== Human immortalized astrocytes exposed to cerebrospinal fluid microvesicles from sleeping sickness patients at different stages, or to interferon-gamma ==

SV40-immortalized human fetal astrocytes were cultured for 24 hours in serum-free medium, either alone, with interferon-gamma as a pro-inflammatory reference, or with microvesicles pelleted from pooled cerebrospinal fluid of patients with Trypanosoma brucei gambiense sleeping sickness. The patient pools came from the early hemolymphatic stage, an intermediate stage, or the late meningo-encephalitic stage, when parasites and white blood cells enter the central nervous system. Microvesicles are membrane-budded vesicles of roughly 0.1–1 µm that can carry proteins and RNA between cells, and interferon-gamma is a key cytokine in late-stage disease.

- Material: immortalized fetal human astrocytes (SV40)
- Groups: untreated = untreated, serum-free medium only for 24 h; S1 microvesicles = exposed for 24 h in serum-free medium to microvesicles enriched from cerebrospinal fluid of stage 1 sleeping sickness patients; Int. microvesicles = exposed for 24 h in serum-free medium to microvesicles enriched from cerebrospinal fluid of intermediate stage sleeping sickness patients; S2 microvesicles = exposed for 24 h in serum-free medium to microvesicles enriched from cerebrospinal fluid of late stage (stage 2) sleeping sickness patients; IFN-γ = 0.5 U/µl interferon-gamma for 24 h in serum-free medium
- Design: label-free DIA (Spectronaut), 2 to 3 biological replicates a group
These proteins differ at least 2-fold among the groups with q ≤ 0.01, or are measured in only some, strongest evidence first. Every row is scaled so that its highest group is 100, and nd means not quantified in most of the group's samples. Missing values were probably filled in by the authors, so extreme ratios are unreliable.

Guanylate-binding protein 1 (GBP1): untreated = 7, S1 microvesicles = 6, Int. microvesicles = 6, S2 microvesicles = 7, IFN-γ = 100; Antigen peptide transporter 1 (TAP1): untreated = 14, S1 microvesicles = 15, Int. microvesicles = 15, S2 microvesicles = 15, IFN-γ = 100; Cytosol aminopeptidase (LAP3): untreated = 18, S1 microvesicles = 18, Int. microvesicles = 18, S2 microvesicles = 19, IFN-γ = 100; Signal transducer and activator of transcription 1-alpha/beta (STAT1): untreated = 16, S1 microvesicles = 15, Int. microvesicles = 15, S2 microvesicles = 15, IFN-γ = 100; Tryptophan--tRNA ligase, cytoplasmic (WARS1): untreated = 13, S1 microvesicles = 15, Int. microvesicles = 14, S2 microvesicles = 13, IFN-γ = 100; Signal transducer and activator of transcription 2 (STAT2): untreated = 20, S1 microvesicles = 19, Int. microvesicles = 21, S2 microvesicles = 22, IFN-γ = 100; Deoxynucleoside triphosphate triphosphohydrolase SAMHD1 (SAMHD1): untreated = 23, S1 microvesicles = 22, Int. microvesicles = 24, S2 microvesicles = 22, IFN-γ = 100; Tapasin (TAPBP): untreated = 28, S1 microvesicles = 29, Int. microvesicles = 28, S2 microvesicles = 27, IFN-γ = 100; Intercellular adhesion molecule 1 (ICAM1): untreated = 22, S1 microvesicles = 22, Int. microvesicles = 21, S2 microvesicles = 19, IFN-γ = 100; HLA class I histocompatibility antigen, C alpha chain (HLA-C): untreated = 29, S1 microvesicles = 30, Int. microvesicles = 30, S2 microvesicles = 29, IFN-γ = 100; HLA class I histocompatibility antigen, B alpha chain (HLA-B): untreated = 33, S1 microvesicles = 29, Int. microvesicles = 32, S2 microvesicles = 29, IFN-γ = 100; HLA class I histocompatibility antigen, A alpha chain (HLA-A): untreated = 40, S1 microvesicles = 39, Int. microvesicles = 39, S2 microvesicles = 38, IFN-γ = 100; Protein PML (PML): untreated = 44, S1 microvesicles = 43, Int. microvesicles = 43, S2 microvesicles = 42, IFN-γ = 100; E3 ubiquitin-protein ligase DTX3L (DTX3L): untreated = 36, S1 microvesicles = 35, Int. microvesicles = 35, S2 microvesicles = 32, IFN-γ = 100; Superoxide dismutase [Mn], mitochondrial (SOD2): untreated = 39, S1 microvesicles = 43, Int. microvesicles = 39, S2 microvesicles = 41, IFN-γ = 100; Proteasome subunit beta type-8 (PSMB8): untreated = 47, S1 microvesicles = 44, Int. microvesicles = 47, S2 microvesicles = 46, IFN-γ = 100; Gamma-interferon-inducible protein 16 (IFI16): untreated = 51, S1 microvesicles = 53, Int. microvesicles = 49, S2 microvesicles = 49, IFN-γ = 100; Galectin-3-binding protein (LGALS3BP): untreated = 32, S1 microvesicles = 34, Int. microvesicles = 34, S2 microvesicles = 36, IFN-γ = 100; Protein-glutamine gamma-glutamyltransferase 2 (TGM2): untreated = 50, S1 microvesicles = 52, Int. microvesicles = 56, S2 microvesicles = 49, IFN-γ = 100; Glutathione S-transferase kappa 1 (GSTK1): untreated = 53, S1 microvesicles = 50, Int. microvesicles = 50, S2 microvesicles = 52, IFN-γ = 100; Ubiquitin-like protein ISG15 (ISG15): untreated = 50, S1 microvesicles = 27, Int. microvesicles = 50, S2 microvesicles = 48, IFN-γ = 100; Large ribosomal subunit protein eL13 (RPL13): untreated = 44, S1 microvesicles = 74, Int. microvesicles = 88, S2 microvesicles = 100, IFN-γ = 84; Large ribosomal subunit protein uL29 (RPL35): untreated = 39, S1 microvesicles = 71, Int. microvesicles = 73, S2 microvesicles = 88, IFN-γ = 100; Large ribosomal subunit protein eL24 (RPL24): untreated = 44, S1 microvesicles = 79, Int. microvesicles = 90, S2 microvesicles = 100, IFN-γ = 92.

The classic interferon-gamma response peaks in the interferon-treated cells. This includes GBP1, STAT1 and STAT2, TAP1, tapasin, the immunoproteasome subunit PSMB8, ISG15 and HLA class I chains, while cells given any of the microvesicle pools stay near untreated levels for these proteins, apart from lower ISG15 after stage 1 vesicles. Ribosomal proteins RPL13, RPL24 and RPL35 are lowest in untreated cells and rise through the stage 1, intermediate and late-stage microvesicle groups, with the highest levels after late-stage vesicles or interferon. Each microvesicle replicate was made from fluid pooled across several patients, so it reflects stage-level material and not single individuals. All groups use a single immortalized astrocyte line, so the replicates are repeat cultures of that one line.